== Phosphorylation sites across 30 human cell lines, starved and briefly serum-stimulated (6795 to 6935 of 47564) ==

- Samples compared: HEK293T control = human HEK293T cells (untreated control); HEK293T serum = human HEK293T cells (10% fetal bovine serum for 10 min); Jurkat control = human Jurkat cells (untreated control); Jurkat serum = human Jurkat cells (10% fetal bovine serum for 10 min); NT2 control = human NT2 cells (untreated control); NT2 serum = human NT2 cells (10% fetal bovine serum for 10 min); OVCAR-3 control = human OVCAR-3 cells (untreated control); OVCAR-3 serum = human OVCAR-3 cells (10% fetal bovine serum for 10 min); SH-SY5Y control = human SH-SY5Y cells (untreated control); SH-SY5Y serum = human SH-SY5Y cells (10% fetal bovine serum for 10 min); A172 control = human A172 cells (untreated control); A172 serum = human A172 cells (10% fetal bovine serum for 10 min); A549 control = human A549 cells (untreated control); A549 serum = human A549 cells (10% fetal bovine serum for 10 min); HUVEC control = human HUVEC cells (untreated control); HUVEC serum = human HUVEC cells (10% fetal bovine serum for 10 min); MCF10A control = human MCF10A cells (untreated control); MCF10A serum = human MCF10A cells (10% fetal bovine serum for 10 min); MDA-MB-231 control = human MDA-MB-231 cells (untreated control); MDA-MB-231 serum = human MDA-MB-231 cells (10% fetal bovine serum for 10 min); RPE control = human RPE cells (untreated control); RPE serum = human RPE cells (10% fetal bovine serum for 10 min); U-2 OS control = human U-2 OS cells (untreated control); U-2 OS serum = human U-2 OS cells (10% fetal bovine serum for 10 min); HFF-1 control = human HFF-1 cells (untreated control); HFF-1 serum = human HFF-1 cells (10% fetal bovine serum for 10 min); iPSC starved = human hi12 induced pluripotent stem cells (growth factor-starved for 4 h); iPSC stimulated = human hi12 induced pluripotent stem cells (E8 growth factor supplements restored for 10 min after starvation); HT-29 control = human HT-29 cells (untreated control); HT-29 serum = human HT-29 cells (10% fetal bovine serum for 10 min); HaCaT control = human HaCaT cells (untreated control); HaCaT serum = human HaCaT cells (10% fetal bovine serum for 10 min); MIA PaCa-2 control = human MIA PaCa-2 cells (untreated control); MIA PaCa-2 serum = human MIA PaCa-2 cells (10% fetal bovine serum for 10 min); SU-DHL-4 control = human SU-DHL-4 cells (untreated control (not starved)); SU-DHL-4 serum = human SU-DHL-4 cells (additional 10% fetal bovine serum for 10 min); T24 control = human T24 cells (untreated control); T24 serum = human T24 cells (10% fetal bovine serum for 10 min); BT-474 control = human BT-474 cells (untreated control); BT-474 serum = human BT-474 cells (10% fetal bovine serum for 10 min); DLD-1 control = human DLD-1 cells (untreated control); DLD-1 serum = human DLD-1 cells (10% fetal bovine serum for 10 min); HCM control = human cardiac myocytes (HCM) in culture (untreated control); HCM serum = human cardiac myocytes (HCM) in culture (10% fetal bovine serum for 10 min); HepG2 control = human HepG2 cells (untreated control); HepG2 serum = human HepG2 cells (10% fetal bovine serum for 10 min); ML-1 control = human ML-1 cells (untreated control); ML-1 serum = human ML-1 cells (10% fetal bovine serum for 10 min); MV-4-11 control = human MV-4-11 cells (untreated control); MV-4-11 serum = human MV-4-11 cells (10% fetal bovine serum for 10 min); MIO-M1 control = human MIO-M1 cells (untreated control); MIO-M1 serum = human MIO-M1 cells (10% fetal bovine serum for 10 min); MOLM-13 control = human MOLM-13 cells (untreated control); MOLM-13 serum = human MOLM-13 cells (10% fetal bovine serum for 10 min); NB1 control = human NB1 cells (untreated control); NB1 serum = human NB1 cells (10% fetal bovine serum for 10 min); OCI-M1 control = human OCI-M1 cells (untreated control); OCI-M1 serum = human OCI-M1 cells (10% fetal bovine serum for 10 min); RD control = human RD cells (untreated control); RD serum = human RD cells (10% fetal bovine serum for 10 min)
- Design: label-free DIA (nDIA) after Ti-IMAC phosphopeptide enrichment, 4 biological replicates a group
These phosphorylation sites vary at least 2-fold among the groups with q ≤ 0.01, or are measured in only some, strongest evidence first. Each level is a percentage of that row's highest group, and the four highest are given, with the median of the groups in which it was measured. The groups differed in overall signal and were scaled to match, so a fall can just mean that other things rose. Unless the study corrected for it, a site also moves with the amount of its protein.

- KMT2A T3067, Histone-lysine N-methyltransferase 2A [Q03164]  SU-DHL-4 serum (100), MCF10A control (89), iPSC starved (74), SU-DHL-4 control (74), median of 58 (13)
- CEP350 S1265, Centrosome-associated protein 350 [Q5VT06]  MCF10A control (100), MCF10A serum (91), NB1 serum (50), NB1 control (29), median of 52 (6)
- HJURP S486, Holliday junction recognition protein [Q8NCD3]  MDA-MB-231 serum (100), MIO-M1 serum (92), MIA PaCa-2 serum (60), SU-DHL-4 serum (59), median of 52 (11)
- TRPM7 S1477, Transient receptor potential cation channel subfamily M member 7 [Q96QT4]  MIO-M1 serum (100), MIO-M1 control (75), HT-29 control (68), HT-29 serum (66), median of 58 (11)
- TBC1D9B S411, TBC1 domain family member 9B [Q66K14]  MCF10A control (100), MCF10A serum (79), HCM serum (66), MIO-M1 serum (64), median of 52 (8)
- DENND5A S1085, DENN domain-containing protein 5A [Q6IQ26]  HFF-1 control (100), HUVEC control (80), HCM control (78), A172 control (71), median of 60 (23)
- NES S1577, Nestin [P48681]  RD serum (100), iPSC stimulated (77), A172 serum (68), RD control (60), median of 24 (6)
- MAP3K11 S35, Mitogen-activated protein kinase kinase kinase 11 [Q16584]  HUVEC control (100), HUVEC serum (81), A172 control (22), NB1 serum (17), median of 48 (4)
- DCLK1 S332, Serine/threonine-protein kinase DCLK1 [O15075]  NT2 control (100), HCM control (79), NT2 serum (56), HCM serum (35), median of 26 (2)
- HSPE1 S64, 10 kDa heat shock protein, mitochondrial [P61604]  HepG2 serum (100), HepG2 control (91), NT2 control (23), RD serum (23), median of 44 (9)
- BEGAIN S502, Brain-enriched guanylate kinase-associated protein [Q9BUH8]  NB1 control (100), NB1 serum (59), MIA PaCa-2 serum (41), SH-SY5Y control (40), median of 14 (15)
- DOCK7 S1306, Dedicator of cytokinesis protein 7 [Q96N67]  HFF-1 serum (100), HFF-1 control (60), RPE serum (49), HCM serum (47), median of 60 (10)
- MIA2 S1156, Melanoma inhibitory activity protein 2 [Q96PC5]  HaCaT control (100), RPE control (94), MCF10A control (78), MDA-MB-231 control (66), median of 56 (21)
- CRYBG3 S340, Very large A-kinase anchor protein [Q68DQ2]  HCM control (100), NB1 serum (96), HFF-1 control (95), HCM serum (87), median of 56 (20)
- PHF10 S12, PHD finger protein 10 [Q8WUB8]  HepG2 serum (100), MIA PaCa-2 serum (98), HT-29 control (91), SU-DHL-4 control (83), median of 54 (38)
- NFRKB S298, Nuclear factor related to kappa-B-binding protein [Q6P4R8]  HepG2 serum (100), MOLM-13 serum (94), HepG2 control (89), MOLM-13 control (86), median of 58 (22)
- SYNE2 S3145, Nesprin-2 [Q8WXH0]  NB1 control (100), NB1 serum (99), MCF10A serum (79), MCF10A control (76), median of 50 (17)
- RAD50 T690, DNA repair protein RAD50 [Q92878]  U-2 OS control (100), U-2 OS serum (94), MIO-M1 control (48), MDA-MB-231 serum (44), median of 58 (16)
- CDC42EP4 S11, Cdc42 effector protein 4 [Q9H3Q1]  ML-1 control (100), MIO-M1 serum (66), ML-1 serum (54), HCM control (42), median of 38 (11)
- ARHGAP11A S868, Rho GTPase-activating protein 11A [Q6P4F7]  NB1 control (100), MOLM-13 serum (99), Jurkat serum (86), NB1 serum (85), median of 52 (42)
- ESF1 S153, ESF1 homolog [Q9H501]  HEK293T control (100), NT2 control (100), A549 control (98), Jurkat control (95), median of 60 (59)
- CHCHD6 S43, MICOS complex subunit MIC25 [Q9BRQ6]  HepG2 serum (100), HepG2 control (52), SU-DHL-4 control (20), HUVEC control (18), median of 42 (6)
- HSPB8 T87, Heat shock protein beta-8 [Q9UJY1]  ML-1 serum (100), MIO-M1 serum (54), ML-1 control (42), HCM serum (33), median of 32 (5)
- ABCF1 S166, ATP-binding cassette sub-family F member 1 [Q8NE71]  HCM serum (100), HT-29 serum (95), HT-29 control (86), HCM control (72), median of 60 (8)
- EXPH5 S341, Exophilin-5 [Q8NEV8]  HaCaT control (100), HaCaT serum (85), HT-29 control (81), BT-474 control (73), median of 16 (44)
- NAV1 S797, Neuron navigator 1 [Q8NEY1]  NB1 control (100), NB1 serum (65), RD control (64), RD serum (60), median of 40 (9)
- EIF2B5 S544, Translation initiation factor eIF2B subunit epsilon [Q13144]  MIA PaCa-2 serum (100), SU-DHL-4 control (91), SU-DHL-4 serum (90), MIA PaCa-2 control (85), median of 58 (4)
- CKAP4 S26, Cytoskeleton-associated protein 4 [Q07065]  T24 serum (100), T24 control (66), HaCaT control (53), NT2 control (50), median of 40 (5)
- PARD3B S746, Partitioning defective 3 homolog B [Q8TEW8]  HFF-1 control (100), HFF-1 serum (66), RPE control (31), HUVEC control (19), median of 50 (6)
- CTNND1 S349, Catenin delta-1 [O60716]  HaCaT serum (100), HT-29 serum (98), HT-29 control (91), HaCaT control (88), median of 54 (24)
- GPRIN1 S389, G protein-regulated inducer of neurite outgrowth 1 [Q7Z2K8]  NB1 control (100), NB1 serum (63), SH-SY5Y control (49), SH-SY5Y serum (45), median of 40 (10)
- OSBPL8 T39, Oxysterol-binding protein-related protein 8 [Q9BZF1]  BT-474 serum (100), BT-474 control (100), DLD-1 control (81), iPSC stimulated (76), median of 58 (28)
- SOCS6 S311, Suppressor of cytokine signaling 6 [O14544]  MIA PaCa-2 serum (100), A549 serum (71), MIA PaCa-2 control (54), RPE serum (42), median of 58 (6)
- TXLNG S517, Gamma-taxilin [Q9NUQ3]  NT2 control (100), MDA-MB-231 control (76), iPSC starved (74), NT2 serum (73), median of 44 (25)
- CABLES2 S105, CDK5 and ABL1 enzyme substrate 2 [Q9BTV7]  Jurkat control (100), Jurkat serum (90), MDA-MB-231 serum (87), MV-4-11 serum (86), median of 54 (13)
- ARID1A T377, AT-rich interactive domain-containing protein 1A [O14497]  MV-4-11 control (100), MV-4-11 serum (91), SH-SY5Y control (81), SH-SY5Y serum (68), median of 58 (10)
- IRS1 T446, Insulin receptor substrate 1 [P35568]  HT-29 control (100), HT-29 serum (71), HFF-1 control (59), MDA-MB-231 control (51), median of 42 (12)
- PARG S133, Poly(ADP-ribose) glycohydrolase [Q86W56]  HCM control (100), HT-29 control (93), HEK293T control (73), HCM serum (69), median of 60 (14)
- CDKL5 S641, Cyclin-dependent kinase-like 5 [O76039]  NT2 control (100), NT2 serum (96), iPSC starved (90), ML-1 control (78), median of 46 (19)
- SHE S341, SH2 domain-containing adapter protein E [Q5VZ18]  HUVEC serum (100), HUVEC control (50), ML-1 serum (18), ML-1 control (8), median of 10 (4)
- ARID1A S631, AT-rich interactive domain-containing protein 1A [O14497]  MV-4-11 control (100), MV-4-11 serum (75), NT2 serum (31), iPSC stimulated (25), median of 32 (8)
- GIT2 S500, ARF GTPase-activating protein GIT2 [Q14161]  HCM control (100), HFF-1 control (91), HFF-1 serum (76), HCM serum (61), median of 52 (15)
- MCF2L S620, Guanine nucleotide exchange factor DBS [O15068]  HepG2 serum (100), HepG2 control (68), NB1 serum (60), NB1 control (56), median of 34 (8)
- MAP1A T1957, Microtubule-associated protein 1A [P78559]  HFF-1 serum (100), A172 serum (64), ML-1 serum (45), RPE serum (40), median of 24 (6)
- ARHGEF5 S450, Rho guanine nucleotide exchange factor 5 [Q12774]  MCF10A serum (100), MCF10A control (60), DLD-1 serum (46), HT-29 serum (32), median of 30 (7)
- NAV1 S981, Neuron navigator 1 [Q8NEY1]  NB1 control (100), NB1 serum (96), RD control (90), RD serum (87), median of 40 (4)
- SALL2 S806, Sal-like protein 2 [Q9Y467]  iPSC stimulated (100), iPSC starved (61), NT2 serum (39), NT2 control (13), median of 28 (4)
- EXOC4 S226, Exocyst complex component 4 [Q96A65]  Jurkat control (100), Jurkat serum (77), HFF-1 control (56), HFF-1 serum (39), median of 60 (7)
- TCF20 S1322, Transcription factor 20 [Q9UGU0]  T24 serum (100), MIA PaCa-2 serum (98), HT-29 serum (91), HaCaT serum (87), median of 46 (8)
- SARS2 S126, Serine--tRNA ligase, mitochondrial [Q9NP81]  ML-1 serum (100), ML-1 control (95), MV-4-11 control (41), MV-4-11 serum (37), median of 24 (7)
- AGAP1 S422, Arf-GAP with GTPase, ANK repeat and PH domain-containing protein 1 [Q9UPQ3]  HCM serum (100), HT-29 serum (63), NB1 serum (57), OVCAR-3 serum (53), median of 42 (26)
- RPS27A S65, Ubiquitin-ribosomal protein eS31 fusion protein [P62979]  MIA PaCa-2 serum (100), MIA PaCa-2 control (82), HT-29 control (55), HT-29 serum (54), median of 58 (12)
- NCOR1 S2335, Nuclear receptor corepressor 1 [O75376]  MV-4-11 serum (100), T24 serum (94), MV-4-11 control (79), BT-474 serum (72), median of 34 (13)
- GOLGA2 S981, Golgin subfamily A member 2 [Q08379]  HT-29 serum (100), HT-29 control (89), BT-474 control (38), ML-1 control (25), median of 34 (12)
- XRCC5 S437, X-ray repair cross-complementing protein 5 [P13010]  MOLM-13 serum (100), MOLM-13 control (93), DLD-1 serum (61), DLD-1 control (60), median of 28 (10)
- NHERF1 S46, Na(+)/H(+) exchange regulatory cofactor NHE-RF1 [O14745]  MV-4-11 serum (100), MV-4-11 control (86), Jurkat control (63), BT-474 control (36), median of 54 (5)
- DOK1 S291, Docking protein 1 [Q99704]  HCM serum (100), RPE serum (100), U-2 OS serum (86), MDA-MB-231 serum (70), median of 52 (18)
- TULP3 S9, Tubby-related protein 3 [O75386]  MIO-M1 control (100), HCM control (89), MIO-M1 serum (84), NT2 serum (76), median of 54 (26)
- RNF31 S437, E3 ubiquitin-protein ligase RNF31 [Q96EP0]  ML-1 control (100), ML-1 serum (68), MV-4-11 serum (49), OVCAR-3 serum (41), median of 48 (15)
- USP43 S1041, Ubiquitin carboxyl-terminal hydrolase 43 [Q70EL4]  DLD-1 control (100), MCF10A control (91), MCF10A serum (60), BT-474 serum (59), median of 36 (8)
- LCORL S26, Ligand-dependent nuclear receptor corepressor-like protein [Q8N3X6]  HT-29 control (100), HT-29 serum (74), OCI-M1 control (63), OCI-M1 serum (36), median of 40 (17)
- MYBL2 S282, Myb-related protein B [P10244]  SH-SY5Y serum (100), NB1 control (89), NB1 serum (86), SU-DHL-4 serum (55), median of 50 (27)
- SP100 S180, Nuclear autoantigen Sp-100 [P23497]  HUVEC control (100), HUVEC serum (80), MDA-MB-231 serum (59), HT-29 serum (57), median of 50 (14)
- TLN1 S2040, Talin-1 [Q9Y490]  HFF-1 control (100), HFF-1 serum (78), HUVEC control (74), HUVEC serum (63), median of 60 (9)
- RSBN1 S547, Lysine-specific demethylase 9 [Q5VWQ0]  MV-4-11 serum (100), MV-4-11 control (98), DLD-1 serum (79), DLD-1 control (77), median of 60 (23)
- HBS1L S117, HBS1-like protein [Q9Y450]  HCM serum (100), OCI-M1 serum (64), HCM control (41), RD serum (33), median of 38 (8)
- CEP112 S242, Centrosomal protein of 112 kDa [Q8N8E3]  HFF-1 serum (100), HFF-1 control (71), A172 serum (68), HUVEC serum (64), median of 50 (25)
- MARCKS S81, Myristoylated alanine-rich C-kinase substrate [P29966]  OVCAR-3 control (100), OVCAR-3 serum (99), MDA-MB-231 serum (76), T24 serum (75), median of 48 (29)
- ANKRD50 S1222, Ankyrin repeat domain-containing protein 50 [Q9ULJ7]  HUVEC control (100), HUVEC serum (98), MIA PaCa-2 serum (64), MIA PaCa-2 control (62), median of 52 (11)
- WWC1 S876, Protein KIBRA [Q8IX03]  BT-474 serum (100), BT-474 control (97), A549 control (90), A549 serum (81), median of 42 (10)
- NFX1 S90, Transcriptional repressor NF-X1 [Q12986]  Jurkat control (100), Jurkat serum (99), OVCAR-3 control (71), HEK293T control (53), median of 46 (8)
- SLC12A2 S87, Solute carrier family 12 member 2 [P55011]  HT-29 serum (100), A172 control (91), HT-29 control (90), DLD-1 serum (68), median of 32 (4)
- NF1 S876, Neurofibromin [P21359]  RPE serum (100), MCF10A control (68), OVCAR-3 control (65), HFF-1 control (57), median of 42 (7)
- CENPU T98, Centromere protein U [Q71F23]  SU-DHL-4 control (100), SU-DHL-4 serum (92), Jurkat control (76), T24 control (76), median of 56 (31)
- TICRR S865, Treslin [Q7Z2Z1]  HEK293T control (100), HEK293T serum (93), NT2 control (57), MIO-M1 serum (51), median of 58 (21)
- PHLDB2 S980, Pleckstrin homology-like domain family B member 2 [Q86SQ0]  A172 serum (100), MIA PaCa-2 control (69), MIA PaCa-2 serum (67), A172 control (52), median of 46 (11)
- DIS3L2 S31, DIS3-like exonuclease 2 [Q8IYB7]  MDA-MB-231 control (100), T24 control (74), MDA-MB-231 serum (73), HaCaT control (60), median of 60 (31)
- EI24 S320, Etoposide-induced protein 2.4 homolog [O14681]  Jurkat control (100), Jurkat serum (78), MV-4-11 serum (38), MV-4-11 control (37), median of 38 (6)
- UBA6 S36, Ubiquitin-like modifier-activating enzyme 6 [A0AVT1]  RPE serum (100), HCM serum (100), HCM control (76), HFF-1 serum (67), median of 54 (13)
- RRP1B S458, Ribosomal RNA processing protein 1 homolog B [Q14684]  NT2 serum (100), SU-DHL-4 serum (92), HEK293T serum (76), NT2 control (70), median of 60 (30)
- FASN S2175, Fatty acid synthase [P49327]  HepG2 control (100), HepG2 serum (98), NB1 control (71), MCF10A control (65), median of 32 (9)
- ZNF326 S48, DBIRD complex subunit ZNF326 [Q5BKZ1]  A549 serum (100), MV-4-11 serum (88), MV-4-11 control (79), U-2 OS serum (68), median of 48 (14)
- ADAM9 Y815, Disintegrin and metalloproteinase domain-containing protein 9 [Q13443]  HCM control (100), HCM serum (93), HUVEC control (91), HUVEC serum (67), median of 24 (12)
- C15orf39 S299, Uncharacterized protein C15orf39 [Q6ZRI6]  HepG2 control (100), MV-4-11 serum (88), MV-4-11 control (84), HepG2 serum (82), median of 40 (25)
- DMD S3490, Dystrophin [P11532]  A172 serum (100), A172 control (68), RPE serum (41), T24 serum (40), median of 30 (3)
- ARHGAP8 T206, Rho GTPase-activating protein 8 [P85298]  DLD-1 serum (100), DLD-1 control (88), BT-474 serum (75), HEK293T serum (71), median of 14 (41)
- RASIP1 S328, Ras-interacting protein 1 [Q5U651]  HUVEC control (100), HUVEC serum (93), iPSC stimulated (2), iPSC starved (2), median of 6 (2)
- RTN4 S111, Reticulon-4 [Q9NQC3]  HUVEC serum (100), HUVEC control (71), HCM control (58), HCM serum (40), median of 34 (6)
- TRIP12 S987, E3 ubiquitin-protein ligase TRIP12 [Q14669]  HT-29 control (100), HT-29 serum (76), RD control (58), HCM control (54), median of 16 (13)
- SIRT1 T719, NAD-dependent protein deacetylase sirtuin-1 [Q96EB6]  iPSC stimulated (100), iPSC starved (62), A172 serum (51), NT2 serum (44), median of 54 (14)
- AHNAK S3564, Neuroblast differentiation-associated protein AHNAK [Q09666]  HFF-1 control (100), HCM control (47), MIO-M1 control (42), HFF-1 serum (36), median of 34 (7)
- MVP S864, Major vault protein [Q14764]  MIO-M1 serum (100), RPE control (97), OCI-M1 serum (90), MIO-M1 control (77), median of 32 (35)
- EFCAB7 S200, EF-hand calcium-binding domain-containing protein 7 [A8K855]  MIO-M1 control (100), HFF-1 control (83), A172 control (68), HCM serum (67), median of 60 (29)
- F11R S287, Junctional adhesion molecule A [Q9Y624]  NT2 control (100), OVCAR-3 control (95), NT2 serum (93), HUVEC serum (67), median of 46 (11)
- DENND4C S1046, DENN domain-containing protein 4C [Q5VZ89]  HT-29 serum (100), HT-29 control (98), OVCAR-3 control (84), OVCAR-3 serum (52), median of 34 (3)
- SIN3A S10, Paired amphipathic helix protein Sin3a [Q96ST3]  OCI-M1 control (100), OCI-M1 serum (90), U-2 OS serum (78), SH-SY5Y serum (73), median of 56 (27)
- AFDN T1330, Afadin [P55196]  HepG2 control (100), HepG2 serum (75), MCF10A control (60), HT-29 control (58), median of 54 (14)
- NVL S191, Nuclear valosin-containing protein-like [O15381]  Jurkat serum (100), Jurkat control (72), MOLM-13 control (69), MV-4-11 serum (68), median of 30 (6)
- EFR3B S689, Protein EFR3 homolog B [Q9Y2G0]  RD serum (100), ML-1 control (92), RD control (92), ML-1 serum (56), median of 36 (7)
- IQSEC1 S107, IQ motif and SEC7 domain-containing protein 1 [Q6DN90]  A172 serum (100), U-2 OS serum (66), RPE serum (46), MDA-MB-231 serum (43), median of 50 (10)
- PKN1 S916, Serine/threonine-protein kinase N1 [Q16512]  OCI-M1 serum (100), MV-4-11 serum (98), OCI-M1 control (96), MV-4-11 control (90), median of 56 (16)
- ARVCF T177, Splicing regulator ARVCF [O00192]  HUVEC serum (100), HUVEC control (75), A172 control (59), A172 serum (57), median of 34 (10)
- PLEC S1554, Plectin [Q15149]  MCF10A control (100), HFF-1 serum (87), HFF-1 control (83), MCF10A serum (77), median of 36 (3)
- SPTAN1 S1031, Spectrin alpha chain, non-erythrocytic 1 [Q13813]  HFF-1 control (100), HepG2 control (64), HCM control (55), A172 control (41), median of 56 (8)
- AHNAK S2984, Neuroblast differentiation-associated protein AHNAK [Q09666]  HFF-1 control (100), HCM control (47), MIO-M1 control (42), HFF-1 serum (36), median of 34 (7)
- OCC1 Y42, Overexpressed in colon carcinoma 1 protein [Q8TAD7]  HFF-1 control (100), HFF-1 serum (98), HCM control (16), HCM serum (13), median of 14 (5)
- GTF2F1 T437, General transcription factor IIF subunit 1 [P35269]  HaCaT control (100), HFF-1 control (65), A549 control (56), SH-SY5Y control (56), median of 46 (9)
- RALGAPA1 S1658, Ral GTPase-activating protein subunit alpha-1 [Q6GYQ0]  NB1 serum (100), NB1 control (80), ML-1 serum (73), MCF10A serum (63), median of 26 (7)
- TMPO T74, Lamina-associated polypeptide 2, isoform alpha [P42166]  NB1 control (100), NB1 serum (89), RPE control (66), SH-SY5Y control (62), median of 58 (33)
- NIFK T223, MKI67 FHA domain-interacting nucleolar phosphoprotein [Q9BYG3]  Jurkat control (100), NT2 control (73), HaCaT serum (70), OVCAR-3 control (68), median of 58 (29)
- TRIM2 S428, Tripartite motif-containing protein 2 [Q9C040]  NT2 control (100), SH-SY5Y control (61), HT-29 serum (38), OVCAR-3 control (36), median of 46 (9)
- RPAP2 S429, Putative RNA polymerase II subunit B1 CTD phosphatase RPAP2 [Q8IXW5]  HEK293T control (100), HCM serum (95), HCM control (93), HEK293T serum (83), median of 44 (15)
- ATXN2 S642, Ataxin-2 [Q99700]  MCF10A control (100), MIA PaCa-2 serum (90), MCF10A serum (77), MIO-M1 serum (74), median of 44 (10)
- KCNQ5 S466, Potassium voltage-gated channel subfamily KQT member 5 [Q9NR82]  HFF-1 control (100), SU-DHL-4 serum (46), SU-DHL-4 control (45), MOLM-13 control (37), median of 40 (21)
- PSAT1 S43, Phosphoserine aminotransferase [Q9Y617]  HepG2 control (100), HepG2 serum (83), Jurkat serum (22), Jurkat control (20), median of 34 (5)
- PRKAA2 S377, 5'-AMP-activated protein kinase catalytic subunit alpha-2 [P54646]  HEK293T control (100), HEK293T serum (92), NT2 control (86), NT2 serum (74), median of 40 (16)
- PTPN13 S442, Tyrosine-protein phosphatase non-receptor type 13 [Q12923]  ML-1 serum (100), HCM serum (22), HFF-1 serum (11), MCF10A serum (10), median of 26 (1)
- GPSM1 S471, G-protein-signaling modulator 1 [Q86YR5]  A172 control (100), RD serum (100), RD control (87), NB1 serum (80), median of 46 (15)
- DEPDC1 S471, DEP domain-containing protein 1A [Q5TB30]  NT2 control (100), NT2 serum (79), BT-474 control (59), BT-474 serum (53), median of 22 (6)
- KIAA1328 S499, Protein hinderin [Q86T90]  T24 control (100), SU-DHL-4 serum (89), MV-4-11 control (85), SU-DHL-4 control (83), median of 50 (11)
- ALMS1 S3208, Centrosome-associated protein ALMS1 [Q8TCU4]  iPSC stimulated (100), iPSC starved (97), Jurkat control (75), MDA-MB-231 control (72), median of 46 (18)
- HBS1L S67, HBS1-like protein [Q9Y450]  HFF-1 serum (100), HCM serum (92), MIA PaCa-2 serum (62), RPE serum (55), median of 60 (17)
- TGFB1I1 S141, Transforming growth factor beta-1-induced transcript 1 protein [O43294]  HFF-1 serum (100), RPE serum (63), HFF-1 control (57), T24 serum (50), median of 48 (8)
- GLI2 S1101, Zinc finger protein GLI2 [P10070]  U-2 OS serum (100), U-2 OS control (98), NB1 control (77), NT2 control (76), median of 40 (19)
- CLIP1 S143, CAP-Gly domain-containing linker protein 1 [P30622]  A172 control (100), A172 serum (86), A549 control (76), HFF-1 control (75), median of 52 (29)
- TAOK1 S445, Serine/threonine-protein kinase TAO1 [Q7L7X3]  HCM control (100), HCM serum (97), HFF-1 control (85), HFF-1 serum (50), median of 42 (14)
- TMCC2 S464, Transmembrane and coiled-coil domains protein 2 [O75069]  NB1 control (100), RD control (92), OCI-M1 serum (89), OCI-M1 control (89), median of 26 (6)
- AFDN S1512, Afadin [P55196]  HepG2 control (100), HepG2 serum (60), MDA-MB-231 control (48), iPSC starved (47), median of 56 (9)
- FAM193A S1129, Protein FAM193A [P78312]  NT2 control (100), iPSC starved (95), Jurkat serum (88), NT2 serum (84), median of 60 (40)
- WDR59 Y782, GATOR2 complex protein WDR59 [Q6PJI9]  HCM control (100), HCM serum (58), HepG2 serum (30), HEK293T serum (28), median of 42 (10)
- SIPA1L1 S208, Signal-induced proliferation-associated 1-like protein 1 [O43166]  OVCAR-3 control (100), T24 serum (91), T24 control (61), OVCAR-3 serum (58), median of 40 (11)
- TICRR T1260, Treslin [Q7Z2Z1]  iPSC starved (100), iPSC stimulated (82), NT2 control (79), OCI-M1 serum (71), median of 52 (18)
- TGFB1I1 S137, Transforming growth factor beta-1-induced transcript 1 protein [O43294]  HFF-1 serum (100), RPE serum (65), HFF-1 control (65), HUVEC control (51), median of 48 (7)
- PPP1R13L S358, RelA-associated inhibitor [Q8WUF5]  RPE serum (100), MDA-MB-231 control (91), U-2 OS serum (83), RPE control (74), median of 38 (29)
- ANK2 S3823, Ankyrin-2 [Q01484]  NB1 control (100), NB1 serum (74), RD serum (55), RD control (53), median of 44 (14)
- PHF6 S199, PHD finger protein 6 [Q8IWS0]  SH-SY5Y control (100), Jurkat serum (91), Jurkat control (88), HEK293T control (83), median of 52 (10)
- EVI2B S271, Protein EVI2B [P34910]  MDA-MB-231 serum (100), MDA-MB-231 control (85), MCF10A control (48), MCF10A serum (46), median of 30 (7)
- RBM27 S566, RNA-binding protein 27 [Q9P2N5]  OCI-M1 control (100), iPSC starved (92), iPSC stimulated (87), BT-474 control (75), median of 60 (10)
- PHLPP1 S317, PH domain leucine-rich repeat-containing protein phosphatase 1 [O60346]  SU-DHL-4 control (100), SU-DHL-4 serum (97), iPSC starved (96), iPSC stimulated (82), median of 18 (31)
- SMARCA4 S695, SWI/SNF-related matrix-associated actin-dependent regulator of chromatin subfamily A member 4 [P51532]  Jurkat serum (100), SH-SY5Y serum (84), Jurkat control (82), NT2 serum (77), median of 56 (26)
- CABLES1 S291, CDK5 and ABL1 enzyme substrate 1 [Q8TDN4]  MOLM-13 serum (100), BT-474 control (99), MOLM-13 control (88), HUVEC control (80), median of 34 (42)